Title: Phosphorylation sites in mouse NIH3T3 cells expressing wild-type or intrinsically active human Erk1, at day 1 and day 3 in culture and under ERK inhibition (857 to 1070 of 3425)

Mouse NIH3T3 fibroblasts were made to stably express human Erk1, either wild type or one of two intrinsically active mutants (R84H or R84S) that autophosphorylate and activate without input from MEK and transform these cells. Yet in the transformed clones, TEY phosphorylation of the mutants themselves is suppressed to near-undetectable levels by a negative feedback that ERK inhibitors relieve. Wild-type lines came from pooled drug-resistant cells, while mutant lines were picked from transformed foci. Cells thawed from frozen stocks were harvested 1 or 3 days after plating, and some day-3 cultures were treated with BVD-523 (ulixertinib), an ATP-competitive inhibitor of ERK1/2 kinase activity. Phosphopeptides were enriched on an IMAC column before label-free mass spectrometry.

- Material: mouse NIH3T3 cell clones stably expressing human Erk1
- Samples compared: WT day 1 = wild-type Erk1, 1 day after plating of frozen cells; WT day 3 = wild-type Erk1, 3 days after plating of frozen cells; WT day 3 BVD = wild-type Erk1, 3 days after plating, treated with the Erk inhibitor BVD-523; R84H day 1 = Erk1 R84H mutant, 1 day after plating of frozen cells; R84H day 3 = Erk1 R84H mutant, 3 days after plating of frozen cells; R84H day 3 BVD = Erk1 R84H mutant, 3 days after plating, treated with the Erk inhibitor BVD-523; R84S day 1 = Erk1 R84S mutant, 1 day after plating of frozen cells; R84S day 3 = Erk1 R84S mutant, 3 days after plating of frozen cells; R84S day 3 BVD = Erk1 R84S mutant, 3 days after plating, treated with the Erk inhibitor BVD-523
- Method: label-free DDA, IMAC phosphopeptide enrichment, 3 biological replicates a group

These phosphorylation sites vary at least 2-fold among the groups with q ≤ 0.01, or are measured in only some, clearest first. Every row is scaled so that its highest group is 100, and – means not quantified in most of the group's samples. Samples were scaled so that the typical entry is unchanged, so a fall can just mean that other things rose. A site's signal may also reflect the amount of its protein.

Symbol	Residue	Accession	WT day 1	WT day 3	WT day 3 BVD	R84H day 1	R84H day 3	R84H day 3 BVD	R84S day 1	R84S day 3	R84S day 3 BVD
Iws1	S666	Q8C1D8	98	66	36	53	14	10	51	100	7
Polr2a	S1836	P08775	68	81	43	100	41	30	85	54	24
Hsph1	S558	Q61699	29	40	61	45	84	100	45	62	85
Polr1f	T226	Q78WZ7	79	45	32	87	37	23	100	56	30
Adgrl2	S1402	Q8JZZ7	56	81	–	100	–	–	71	36	20
Specc1	S424	Q5SXY1	79	18	17	76	23	24	100	–	27
Irs2	S362	P81122	93	100	65	45	27	24	61	55	25
Mettl16	T463	Q9CQG2	100	58	49	73	–	20	73	42	38
Ehbp1	S1038	Q69ZW3	42	95	100	35	12	–	41	33	30
Trim50	S63 and/or S64 and/or S65	Q810I2	44	–	–	–	100	–	–	–	11
Fzr1	S70	Q9R1K5	71	34	36	95	20	29	100	45	27
Zfand2b	S163	Q91X58	100	36	–	83	19	37	77	31	22
Marcksl1	S22	P28667	100	–	16	80	28	28	76	33	25
Hmgn1	S20	P18608	100	17	–	69	–	–	70	28	–
Gtf2e2	S31	Q9D902	95	36	24	100	22	29	–	32	25
Prrx1	S21	P63013	81	34	–	100	–	–	79	25	–
Orc1	S332	Q9Z1N2	78	27	19	100	27	26	91	38	24
Iqce	S374	Q6PCQ0	89	100	–	–	17	21	67	43	17
Pank2	S56	Q7M753	100	85	40	95	41	43	63	80	12
Nfib	S264	P97863	8	100	–	–	–	–	–	–	–
Srrm2	S438	Q8BTI8	10	33	–	–	100	52	17	49	84
Nup50	S234	Q9JIH2	100	16	18	86	28	28	–	–	–
Q922M7	S193	Q922M7	84	45	19	93	44	–	100	83	17
Nucks1	S132	Q80XU3	–	–	–	–	94	91	–	15	100
Ccne2	S21	Q9Z238	46	20	18	100	29	31	53	38	30
Mast2	S1194	Q60592	64	79	23	100	23	34	60	84	23
Dync1li2	S407	Q6PDL0	100	–	25	79	27	40	80	34	–
Foxk1	S427	P42128	68	76	–	100	18	–	69	34	13
Rplp2	S86	P99027	34	39	87	29	77	88	31	34	100
L3mbtl3	S183	Q8BLB7	13	40	–	23	58	54	24	100	60
Ctnnd1	S352	P30999	100	92	22	78	43	33	89	76	27
Cobll1	S896	Q3UMF0	60	100	33	61	19	19	55	80	39
Ndrg1	T328	Q62433	35	100	18	33	42	15	34	49	14
Snx9	S200	Q91VH2	72	37	–	100	–	10	–	35	–
Cavin2	S241	Q63918	50	74	–	72	12	14	100	66	18
Pdlim2	S205	Q8R1G6	58	75	–	76	14	19	100	67	–
Elk3	S115	P41971	59	19	–	75	45	25	100	–	43
Champ1	T593	Q8K327	–	–	–	100	16	–	96	41	17
Cep170	S963	Q6A065	76	28	–	100	23	16	–	–	13
Stk10	S454	O55098	48	75	100	19	41	36	27	36	–
Camsap2	S439	Q8C1B1	67	76	–	100	–	31	69	92	24
Cavin1	S204 and/or S205	O54724	15	11	55	13	46	100	–	60	81
Arhgap32	S892	Q811P8	90	50	20	100	–	31	85	39	18
Ctr9	S1100	Q62018	19	18	–	–	62	48	10	18	100
Tcof1	S169	O08784	88	100	71	50	62	10	74	96	76
Nsd2	T115	Q8BVE8	55	–	–	–	–	9	100	18	29
Esf1	S651	Q3V1V3	13	64	15	7	100	33	17	50	67
Fbxo38	T592 and/or S599 and/or S601	Q8BMI0	–	–	–	–	100	10	76	–	43
Ctnnd1	S230	P30999	–	–	11	100	–	15	–	–	15
Eps8	S814	Q08509	77	45	19	97	35	42	100	79	42
Sh3pxd2a	S812	O89032	93	99	100	61	43	24	78	67	40
Clasp2	S376	Q8BRT1	100	90	–	85	19	–	97	50	23
Ank2	S1426	Q8C8R3	53	52	100	33	39	57	20	35	35
Map2k2	S295	Q63932	94	53	26	79	49	40	100	56	35
Fosl1	S74	P48755	48	28	–	100	32	23	88	35	21
Tpr	S2116	F6ZDS4	97	18	–	69	–	17	100	34	25
Znf367	S113	Q0VDT2	60	20	37	100	50	52	79	53	57
Eif4h	S21	Q9WUK2	65	56	–	100	27	22	71	79	22
Atxn2l	S683	Q7TQH0	100	77	21	89	19	12	77	67	17
Stx6	S2	Q9JKK1	35	32	38	21	87	100	–	73	47
Sec16a	S1245	E9QAT4	97	100	35	70	19	20	–	36	–
Nhsl3	S909	A2A7S8	48	35	19	50	42	39	100	35	32
Akap12	S598	Q9WTQ5	–	100	46	32	7	7	32	23	11
Sh3pxd2a	S546	O89032	100	62	41	63	40	20	83	55	37
Pdlim2	S210	Q8R1G6	15	41	13	–	26	–	36	100	17
Osbpl8	S314	B9EJ86	100	20	21	79	23	25	83	–	21
Flnb	S2098	Q80X90	100	34	36	53	23	21	65	33	38
Tmpo	S264	Q61029	80	50	–	100	–	18	88	88	13
Pdzd8	S973	B9EJ80	34	92	88	23	100	85	–	–	90
Edc4	S680	Q3UJB9	100	56	35	74	71	17	95	83	33
Tom1	S462	O88746	100	75	90	51	20	23	51	–	12
Rai14	S914	Q9EP71	71	43	31	61	26	26	100	41	35
Pip5k1a	S458	P70182	77	65	25	65	19	23	100	74	28
Snx30	S40	Q8CE50	22	31	25	80	82	32	100	69	37
Eif4ebp1	T45	Q60876	–	17	–	7	26	100	–	51	88
Zfand5	S48	O88878	29	34	44	31	100	97	27	66	87
Nck1	S85	Q99M51	52	100	75	41	51	27	47	75	38
Ablim1	S789	Q8K4G5	100	89	54	17	18	19	52	32	35
Prkd1	S744	Q62101	23	–	100	22	65	–	18	39	–
Zfp36l1	S92	P23950	54	100	30	94	16	14	45	74	–
Pds5a	T1207	Q6A026	73	25	25	94	34	31	100	43	29
Tra2a	S14	Q6PFR5	27	26	83	36	100	91	28	38	81
Srrm2	T2553	Q8BTI8	95	27	23	83	25	22	100	48	27
Map7d1	S460	A2AJI0	100	35	27	66	35	35	93	37	41
Gpr149	S425	Q3UVY1	19	15	–	100	58	53	62	36	59
Clspn	S1133	Q80YR7	95	39	21	89	39	27	100	56	34
Epb41l3	T409	Q9WV92	30	100	45	29	27	24	33	72	25
Tacc2	T743	Q9JJG0	100	20	–	96	30	40	81	45	43
Bod1l	S864	E9Q6J5	80	100	65	60	40	19	57	47	37
Exoc7	S250	O35250	77	33	27	100	16	16	–	–	18
Nolc1	S646	E9Q5C9	100	24	22	78	22	38	91	43	40
Nolc1	S394	E9Q5C9	100	28	21	85	31	34	99	38	32
Fip1l1	T481	Q9D824	–	–	–	32	7	100	18	28	24
Ablim1	S396	Q8K4G5	52	100	87	–	18	12	18	31	35
Marcks	S163	P26645	100	90	29	64	12	19	72	52	26
Cavin1	S173	O54724	49	54	–	56	31	22	58	100	25
Atn1	S77	O35126	19	25	40	21	81	100	19	52	99
Myo10	S1887	F8VQB6	64	100	24	53	–	13	52	39	–
Micall1	S647	Q8BGT6	–	–	100	54	17	46	40	–	14
Mia2	S1271	Q91ZV0	100	87	36	51	29	–	75	51	26
Ociad1	S108	Q9CRD0	100	25	24	77	19	17	68	20	20
Glyr1	S130	Q922P9	90	100	–	78	28	21	85	58	–
Osbpl8	T39	B9EJ86	100	21	19	89	27	34	94	27	25
Ctnna1	S690	P26231	28	40	51	18	77	89	–	100	89
Hapstr1	S266	Q14AM7	55	–	–	70	–	–	100	–	11
Steap1	S36	Q9CWR7	73	51	–	86	–	22	100	48	25
Filip1l	S1080	Q6P6L0	43	46	–	100	–	–	68	46	17
Rcor1	S454	Q8CFE3	32	45	73	25	90	100	32	69	71
Yap1	S261	P46938	100	23	22	76	37	60	90	40	59
Nfatc2ip	S83	O09130	–	–	66	–	68	67	–	7	100
Chaf1a	S310	Q9QWF0	100	16	–	50	24	23	76	36	24
Tra2b	S99	P62996	15	70	55	17	48	52	21	9	100
H1-5	S18	P43276	65	25	34	100	62	67	84	77	70
Specc1l	S871	Q2KN98	89	–	–	100	–	15	50	33	–
Peak1	S645	Q69Z38	62	46	23	78	–	24	89	100	18
Tuba1a	S48	P68369	25	40	62	19	66	97	32	92	100
Nedd4l	S512	Q8CFI0	65	40	14	100	–	–	91	77	14
Lig1	T77	P37913	92	82	41	94	36	22	85	100	43
Smcr8	S416	Q3UMB5	76	74	–	93	22	23	100	54	23
Cdca2	S626	Q14B71	100	24	22	95	47	53	100	–	55
Cic	S1343	Q924A2	–	–	33	18	48	100	–	–	89
Lmnb2	S427	P21619	100	22	27	97	36	29	96	32	28
Srrm2	S248	Q8BTI8	–	24	–	–	86	100	20	–	67
Mybbp1a	S1303	Q7TPV4	100	26	22	69	24	31	74	41	25
Vcan	S2586	Q62059	13	21	24	33	56	100	45	45	85
Kif20a	S527	P97329	–	–	–	82	13	19	100	42	17
Pcm1	S69	Q9R0L6	100	37	34	98	33	45	87	49	29
Myo9b	T1317	Q9QY06	100	82	57	78	25	28	50	32	18
Cic	S2311	Q924A2	31	60	100	44	44	96	22	52	74
Synm	S1049	Q70IV5	100	85	70	–	20	17	33	21	21
Akap12	S270	Q9WTQ5	33	100	34	9	35	8	29	34	18
Hp1bp3	T85	Q3TEA8	19	21	–	60	100	82	32	30	44
Irf2bp2	S169	E9Q1P8	66	89	46	100	43	26	66	83	23
Ptpn14	S578	Q62130	98	96	32	100	19	–	85	59	–
Setd1a	S1176	E9PYH6	71	100	52	–	19	10	–	24	9
Dock5	S1765	B2RY04	100	93	45	92	31	37	86	74	25
Palm	S116	Q9Z0P4	100	23	20	46	37	30	66	31	27
Cdk14	S78	O35495	77	100	20	80	44	30	65	95	26
Serbp1	S197	Q9CY58	83	88	59	87	34	30	100	64	34
Ckap2	T561	Q3V1H1	76	24	16	100	28	27	97	40	35
Map4	S1046	P27546	82	100	39	88	30	26	61	38	22
Rsl1d1	T407	Q8BVY0	96	17	–	71	–	–	100	–	–
Svil	S1011	Q8K4L3	47	99	100	50	60	21	65	84	24
Afdn	S1107	Q9QZQ1	74	95	35	100	31	19	86	66	20
Cast	S11	P51125	86	36	21	100	9	23	93	34	12
Pimreg	S128	Q8BFY7	79	23	23	100	34	40	76	56	34
Q3UE31	S289 and/or T293	Q3UE31	95	62	–	71	–	22	100	59	25
Uckl1	S56	Q91YL3	100	28	30	82	–	30	100	31	37
Mybbp1a	T14	Q7TPV4	97	27	27	70	34	19	100	42	22
Nsd3	S546	Q6P2L6	89	48	–	100	–	18	–	–	16
Nol7	S129	Q9D7Z3	–	13	26	–	33	100	–	40	93
Fam83d	S454	Q9D7I8	100	22	12	91	21	51	70	27	52
Phldb2	S39	Q8K1N2	97	–	–	80	–	–	100	–	18
Ccnd2	T280	P30280	43	59	100	28	33	43	23	26	34
Slx9	S192	P58468	79	22	–	66	–	–	100	21	–
Ndrg1	S352	Q62433	15	100	–	–	67	11	42	–	19
Ssbp3	T360	Q9D032	83	94	100	66	28	26	40	43	29
Mdc1	S929	Q5PSV9	100	35	28	79	50	38	89	59	34
Pml	S503	Q60953	22	41	67	32	95	100	24	65	98
Gphn	S270	Q8BUV3	100	25	–	75	–	24	87	–	–
Mki67	T377	E9PVX6	89	12	–	90	–	–	100	38	–
Fmnl3	T95	Q6ZPF4	75	57	25	100	51	61	86	93	40
Ddx3x	S90	Q62167	100	60	–	67	20	26	71	65	27
Vasp	S235	P70460	32	–	–	–	32	–	37	100	17
Larp1	S751	Q6ZQ58	80	100	41	55	30	28	64	66	34
Marcksl1	T85	P28667	100	28	29	84	26	19	73	25	23
Rnf6	S559	Q9DBU5	77	90	29	78	29	36	90	100	–
Nsd2	S8	Q8BVE8	75	28	19	100	34	41	89	49	46
Numa1	S1844	E9Q7G0	70	22	34	63	40	49	100	50	58
Scrib	S821	Q80U72	52	74	26	49	46	27	100	100	37
Itpr3	S1832	P70227	40	100	33	26	31	18	29	55	20
Med1	S1403	Q925J9	76	49	46	100	24	30	91	47	25
Hirip3	S134	Q8BLH7	23	44	56	33	84	100	29	57	91
Rpl14	S139	Q9CR57	100	25	26	38	22	21	50	26	26
Supt6h	T1532 and/or S1535	Q62383	60	96	39	56	24	23	54	100	23
Bsg	T358	P18572	44	86	95	18	62	54	30	100	79
Cdc23	T596	Q8BGZ4	100	16	37	79	31	81	78	30	73
Pi4kb	S511	Q8BKC8	64	100	52	63	53	24	59	70	32
Zc3h18	S33	Q0P678	–	17	27	–	100	84	–	15	57
Larp1	S743	Q6ZQ58	89	100	45	72	29	29	76	66	35
Slc38a1	S49	Q8K2P7	80	100	28	52	22	14	–	65	15
Dnajc25	T353	A2ALW5	100	71	–	98	22	–	91	94	–
Prune2	S1926	Q52KR3	100	87	57	28	32	21	66	45	21
Tcof1	S538	O08784	–	–	100	–	40	12	–	7	72
Dtl	S722	Q3TLR7	100	–	–	48	19	–	55	–	15
Cdca2	S758	Q14B71	80	–	–	74	33	29	100	27	41
Pola2	S126	P33611	100	21	18	69	12	38	48	43	47
Mdm2	S163	P23804	54	40	16	100	38	19	70	44	17
Brip1	S197	Q5SXJ3	99	45	24	100	31	–	97	55	22
Tns2	S648	Q8CGB6	44	82	–	–	–	28	45	100	15
Cavin2	S288	Q63918	100	44	41	52	25	22	84	47	29
Fam53b	S168	Q8BGR5	52	100	75	36	29	35	25	36	23
Iws1	S211	Q8C1D8	13	20	20	16	45	60	14	32	100
Aff1	S685	O88573	75	69	21	100	45	38	85	–	–
Gtf2i	T558	Q9ESZ8	94	23	–	78	–	–	100	25	–
Madd	S819	Q80U28	69	70	38	100	29	33	68	44	22
Phldb1	S491	Q6PDH0	49	13	–	100	–	–	50	–	–
Kif4	S802	P33174	100	61	74	–	31	18	59	43	30
Cdc42ep2	S137	Q8JZX9	78	75	24	36	23	17	100	85	24
Cep170	S1155	Q6A065	50	58	–	100	11	–	45	30	9
Arhgef10	S157	Q8C033	43	86	100	28	62	59	23	36	57
Hoxa3	S149	P02831	100	49	45	52	27	–	51	31	22
Cttnbp2nl	S522	Q99LJ0	68	56	22	69	37	–	100	66	45
Arhgef10	S355	Q8C033	81	100	58	70	26	35	47	56	25
Dlgap5	S620	Q8K4R9	100	18	–	57	21	19	71	–	31
Tmem201	S454	A2A8U2	81	39	–	72	30	21	100	69	–
Nup35	T265	Q8R4R6	100	–	–	88	–	–	65	14	–
Ccdc6	S411	D3YZP9	–	100	–	27	67	17	37	–	59
C2cd2l	S660	Q80X80	83	61	–	100	25	–	78	31	–
Ifi204	T106	P0DOV2	49	23	30	100	44	31	86	28	35
Zc3h13	S1090	E9Q784	24	33	56	41	57	100	35	53	70
Mtmr2	S9	Q9Z2D1	100	72	44	66	33	27	93	56	35
Arhgap23	S361	Q69ZH9	100	90	53	63	40	36	57	40	28
Prune2	S679	Q52KR3	100	27	–	97	–	22	92	42	25